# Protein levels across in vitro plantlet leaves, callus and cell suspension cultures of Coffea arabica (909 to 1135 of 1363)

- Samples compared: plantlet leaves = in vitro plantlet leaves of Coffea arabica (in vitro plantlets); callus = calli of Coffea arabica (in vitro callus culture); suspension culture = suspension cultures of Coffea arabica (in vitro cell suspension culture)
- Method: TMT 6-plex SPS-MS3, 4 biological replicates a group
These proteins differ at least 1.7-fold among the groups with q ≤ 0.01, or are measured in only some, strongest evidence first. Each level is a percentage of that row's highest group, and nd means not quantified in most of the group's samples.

Id,Protein name,Matched species,plantlet leaves,callus,suspension culture
CDP08357,,,100,40,21
CDP03238,Profilin-1,,50,100,91
CDP08001,,,100,68,46
CDP04404,,,100,55,46
CDP20574,Protein REDOX 2,,100,53,48
CDP02702,,,100,47,42
CDP05127,Protein SGT1 homolog,,51,76,100
CDO99412,"Dihydroxy-acid dehydratase, chloroplastic",,48,100,79
CDP03557,,,32,100,95
CDP01639,Probable inactive receptor kinase RLK902,,38,100,62
CDP17872,Probable cytosolic oligopeptidase A,,60,43,100
CDP04322,,,42,63,100
CDP03083,,,53,100,75
CDP13320,"NADH dehydrogenase [ubiquinone] flavoprotein 1, mitochondrial",,52,85,100
CDP01838,Phospholipase D delta,,100,70,43
rps7-A,Small ribosomal subunit protein uS7cz/uS7cy,Coffea arabica,100,30,18
CDP04827,Pleiotropic drug resistance protein 1,,43,100,65
CDP00291,"Alpha-amylase 3, chloroplastic",,46,100,76
CDP19955,,,46,51,100
CDP01209,"Adenine phosphoribosyltransferase 1, chloroplastic",,41,72,100
CDP08932,Tetraspanin-3,,39,100,53
CDP02303,"Chaperone protein ClpB3, chloroplastic",,100,55,54
CDP18434,,,50,49,100
CDP21875,,,23,100,79
CDO99144,,,48,82,100
CDP19913,Probable cinnamyl alcohol dehydrogenase 9,,90,54,100
CDP10285,Probable aldo-keto reductase 2,,22,28,100
CDP17955,Metacaspase-4,,40,47,100
CDP10535,Probable beta-D-xylosidase 2,,52,100,50
CDP16026,"Cytochrome P450 97B2, chloroplastic",,100,49,36
RP-P0,Large ribosomal subunit protein uL10,Zea mays,51,59,100
CDO99869,,,44,58,100
CDP08640,,,100,49,28
CDP00865,,,100,50,35
CDP02689,,,100,32,19
CDP13158,"WEB family protein At5g16730, chloroplastic",,77,100,50
CDP01568,Nicotinamidase 1,,45,100,85
CDP10541,,,48,100,83
RPL10,Large ribosomal subunit protein uL16,Vitis riparia,50,48,100
CDP00389,Eukaryotic translation initiation factor 5A,,58,45,100
CDP13874,,,44,64,100
CDP00433,Probable inactive purple acid phosphatase 1,,38,100,41
CDP02833,,,100,46,36
CDO96924,Proteasome subunit alpha type-7,,53,84,100
CDP08400,,,42,87,100
CDP20822,Kunitz trypsin inhibitor 5,,40,100,26
CDP07882,Premnaspirodiene oxygenase,,25,97,100
CDP01178,,,52,69,100
CDP14134,Zeatin O-glucosyltransferase,,51,92,100
CDO98381,Guanine nucleotide-binding protein subunit beta-like protein,,57,55,100
CDP10758,Germacrene A hydroxylase,,47,66,100
CDP05305,,,44,56,100
CDP01101,,,54,100,100
CDO98085,Aromatic aminotransferase ISS1,,53,69,100
CDP03706,,,100,79,39
CDP15310,"Carotene epsilon-monooxygenase, chloroplastic",,100,31,26
CDO98924,"Acyl carrier protein 1, chloroplastic",,100,47,78
CDP11603,,,49,100,75
CDP03031,,,31,100,90
CDP11240,,,39,79,100
CDP17898,60S ribosomal protein L5,,52,56,100
CDP02560,ABC transporter F family member 5,,51,70,100
CDP05125,"Anthocyanidin 5,3-O-glucosyltransferase",,100,41,32
CDP04145,V-type proton ATPase subunit H,,100,53,52
CDP05985,"Malate dehydrogenase, mitochondrial",,54,76,100
FTSZ1,"Cell division protein FtsZ homolog 1, chloroplastic",Arabidopsis thaliana,100,49,33
CDP03973,"Adrenodoxin-like protein 1, mitochondrial",,51,77,100
CDP17101,Argininosuccinate lyase,,49,82,100
CDP17310,"Ferredoxin--NADP reductase, chloroplastic",,48,70,100
CDO97948,IAA-amino acid hydrolase ILR1-like 4,,47,76,100
CDP07294,"1,4-alpha-glucan-branching enzyme 1, chloroplastic/amyloplastic",,55,100,68
AVPL2,Pyrophosphate-energized membrane proton pump 3,Arabidopsis thaliana,46,78,100
CDP09501,Vesicle-associated protein 1-2,,59,52,100
CDP21596,60S ribosomal protein L9-2,,55,55,100
CDP17032,ABC transporter B family member 14,,35,100,50
CDO98754,,,48,68,100
CDP16244,Thaumatin-like protein,,100,45,19
CDP07305,Alcohol dehydrogenase-like 7,,100,82,52
ENO1,"Enolase 1, chloroplastic",Arabidopsis thaliana,34,82,100
CDP15756,,,63,100,45
CDP00215,IAA-amino acid hydrolase ILR1-like 2,,100,64,22
CDP17087,DnaJ protein ERDJ3B,,47,61,100
CDO96764,"Histidinol-phosphate aminotransferase, chloroplastic",,52,100,88
CDO99659,Universal stress protein PHOS34,,50,67,100
CDP01995,"Gamma carbonic anhydrase 1, mitochondrial",,52,78,100
CDP12689,"Isoleucine--tRNA ligase, chloroplastic/mitochondrial",,55,73,100
CDP04423,,,49,63,100
CDP03072,Proteasome subunit alpha type-6,,56,91,100
CDP18054,Probable polyol transporter 6,,100,49,38
CDP18888,Phenylacetaldehyde reductase,,45,100,49
CDO96922,L-ascorbate peroxidase 3,,100,51,56
CDP05711,Protein disulfide isomerase-like 2-3,,48,90,100
CDP12877,"Probable phosphoribosylformylglycinamidine synthase, chloroplastic/mitochondrial",,100,67,48
CDP15624,Beta-xylosidase/alpha-L-arabinofuranosidase 2,,87,100,54
CDO99026,2-hydroxyisoflavanone dehydratase,,100,43,43
CDP18573,Glucosidase 2 subunit beta,,32,61,100
rps3,Small ribosomal subunit protein uS3c,Coffea arabica,100,41,32
CDP07456,Purple acid phosphatase,,100,86,38
CDP09484,,,55,63,100
CDP10931,Mitochondrial import inner membrane translocase subunit Tim9,,55,73,100
CAMF1,Calmodulin,Fagus sylvatica,52,71,100
CDP04353,Caffeoylshikimate esterase,,100,46,49
CDO98200,"Acetylornithine aminotransferase, mitochondrial",,29,100,63
CDP01098,,,56,100,90
CDP06469,,,47,65,100
CDP09493,,,50,86,100
CDP18904,Nitrile-specifier protein 5,,53,100,75
CDP08770,,,100,56,30
CDO97753,O-fucosyltransferase 29,,39,68,100
CDP06955,Peptidyl-prolyl cis-trans isomerase CYP71,,64,48,100
CDP04351,Aquaporin PIP2-1,,100,99,44
CDO97512,,,55,59,100
CDP05292,,,100,48,57
CDP00490,,,100,87,46
CDP14047,60S acidic ribosomal protein P0,,62,54,100
CDP11069,Guanosine nucleotide diphosphate dissociation inhibitor 1,,57,91,100
CDP11726,,,100,68,38
At2g02050,NADH dehydrogenase [ubiquinone] 1 beta subcomplex subunit 7,Arabidopsis thaliana,51,73,100
CDP03765,60S ribosomal protein L14-2,,56,55,100
CDP14998,"Gamma carbonic anhydrase-like 2, mitochondrial",,51,74,100
CDP01691,UTP--glucose-1-phosphate uridylyltransferase,,57,100,87
CDO97356,,,62,55,100
CDO98217,40S ribosomal protein SA,,59,56,100
CDO97748,,,100,50,88
CDP01115,,,100,70,51
CDP12145,Probable polygalacturonase,,37,100,32
CDP01446,,,100,57,60
CDP14886,"Cytochrome c1-1, heme protein, mitochondrial",,53,83,100
MPP,Mitochondrial-processing peptidase subunit alpha,Solanum tuberosum,55,92,100
CDO99322,"3-isopropylmalate dehydratase large subunit, chloroplastic",,42,100,59
CDP21922,"3-isopropylmalate dehydrogenase, chloroplastic",,100,54,45
CDP04980,Nascent polypeptide-associated complex subunit alpha-like protein 2,,50,47,100
CDP08925,"ATP synthase subunit d, mitochondrial",,57,74,100
CDO99475,,,100,54,61
CDP16371,,,60,54,100
CDP10906,"Long chain acyl-CoA synthetase 7, peroxisomal",,100,57,54
CDP01601,Probable mannitol dehydrogenase,,42,80,100
CDO97936,Ubiquitin carboxyl-terminal hydrolase 6,,47,70,100
CDP03694,,,100,79,56
CDP16760,,,100,53,43
CDP07054,,,41,40,100
CDP06726,,,57,85,100
CDP11494,Universal stress protein A-like protein,,74,100,57
CDO97092,"4-hydroxy-3-methylbut-2-enyl diphosphate reductase, chloroplastic",,53,98,100
CDP07735,DNA damage-repair/toleration protein DRT100,,32,42,100
CDP02011,Cell division control protein 48 homolog D,,51,63,100
CDP09097,"Protein TOC75-3, chloroplastic",,100,53,57
CDO98315,Glutamine synthetase nodule isozyme,,37,86,100
CDO98378,Beta-glucosidase 44,,100,27,20
CDP20651,V-type proton ATPase subunit a3,,100,69,57
CDP01438,PLAT domain-containing protein 1,,94,100,50
CDO98662,"Probable plastid-lipid-associated protein 8, chloroplastic",,100,65,21
CDP08884,Probable cinnamyl alcohol dehydrogenase 1,,52,100,90
CDP10929,"L-ascorbate peroxidase T, chloroplastic",,100,52,61
CDP05140,40S ribosomal protein S10-3,,63,55,100
CDP04583,,,100,47,68
CDP06132,,,35,53,100
CDP12253,,,56,71,100
CDP18199,Allantoate deiminase 2,,78,100,34
CDP15782,RNA-binding KH domain-containing protein PEPPER,,100,50,86
CDP05141,Heat shock protein 83,,39,47,100
CDP04908,"Protein BOLA4, chloroplastic/mitochondrial",,100,46,56
CDP09869,,,100,56,50
CDP02808,,,55,62,100
CDP14353,,,100,52,35
CDP21095,60S ribosomal protein L30,,44,49,100
CDP02958,Calmodulin-binding protein 60 C,,100,46,38
CDP17361,Uncharacterized protein At5g01610,,100,46,51
CDP15408,"Cell division protein FtsZ homolog 2-2, chloroplastic",,100,59,43
CDP09995,Peroxisomal acyl-coenzyme A oxidase 1,,57,59,100
CDO98385,Elongation factor 1-alpha,,57,81,100
CDP08773,CAAX prenyl protease 1 homolog,,51,48,100
CDP02222,40S ribosomal protein S9-1,,55,61,100
CDO97159,Probable carboxylesterase 7,,54,100,100
CDP13902,,,57,71,100
CDP16886,"Phosphoglycerate kinase, cytosolic",,57,100,92
CDP01668,Probable LRR receptor-like serine/threonine-protein kinase At1g56130,,100,71,48
CDP17055,,,53,71,100
CDO99750,,,43,63,100
CDP04175,Calreticulin-3,,55,61,100
CDP08886,,,100,48,64
CDP08933,,,40,73,100
CDP00030,,,75,100,56
CDO99119,"ATP sulfurylase 4, chloroplastic",,66,100,52
ATPB,"ATP synthase subunit beta, mitochondrial",Daucus carota,54,78,100
VHA-d2,V-type proton ATPase subunit d2,Arabidopsis thaliana,59,100,47
P04464,Calmodulin,Triticum aestivum,52,68,100
CDP00808,Protein ARABIDILLO 1,,100,63,52
CDO97994,"RuBisCO large subunit-binding protein subunit beta, chloroplastic",,100,48,51
CDP14587,,,45,52,100
CDP03458,,,100,51,46
CDO97914,Protein ROOT HAIR DEFECTIVE 3,,54,69,100
CDP05357,,,57,94,100
CDO99125,,,100,54,43
CDP13880,,,53,75,100
CDP03876,60S ribosomal protein L13a-3,,56,53,100
CDP22170,,,32,59,100
CDP02221,,,53,70,100
CDO96958,,,52,83,100
CDP01094,"Phospho-2-dehydro-3-deoxyheptonate aldolase 1, chloroplastic",,57,100,54
CDP08757,,,42,71,100
CDP00234,"Pyruvate dehydrogenase E1 component subunit alpha, mitochondrial",,57,84,100
CDO98335,,,48,93,100
CDP16100,,,57,82,100
CDP02802,Dolichyl-diphosphooligosaccharide--protein glycosyltransferase 48 kDa subunit,,46,63,100
CDP05756,,,100,57,70
CDP04465,Short-chain dehydrogenase/reductase SDRA,,52,55,100
CDP17819,,,43,48,100
CDO97830,,,50,100,52
CDP03962,,,100,36,51
CDO99164,,,65,51,100
CDP06731,DnaJ protein P58IPK homolog B,,53,84,100
CDP05308,40S ribosomal protein S20-1,,55,56,100
CDP02648,,,76,100,47
CDP07745,,,100,53,64
CDP01681,Transmembrane 9 superfamily member 2,,56,92,100
CDP03928,"NADPH-dependent alkenal/one oxidoreductase, chloroplastic",,100,73,52
CDP03080,,,32,41,100
CDP18044,Stress-related protein,,81,100,44
CDP14701,Tetrahydrocannabinolic acid synthase,,27,100,99
CDP01541,"ATP-dependent 6-phosphofructokinase 5, chloroplastic",,32,100,77
CDP06954,60S acidic ribosomal protein P2B,,100,34,48
CDP00645,"Cysteine--tRNA ligase 2, cytoplasmic",,56,74,100
CDP12706,"Quinolinate synthase, chloroplastic",,100,57,82
CDP01503,40S ribosomal protein S6,,73,57,100
CDP18357,Indole-3-acetic acid-amido synthetase GH3.17,,46,91,100
RPS15A,Small ribosomal subunit protein uS8,Daucus carota,46,69,100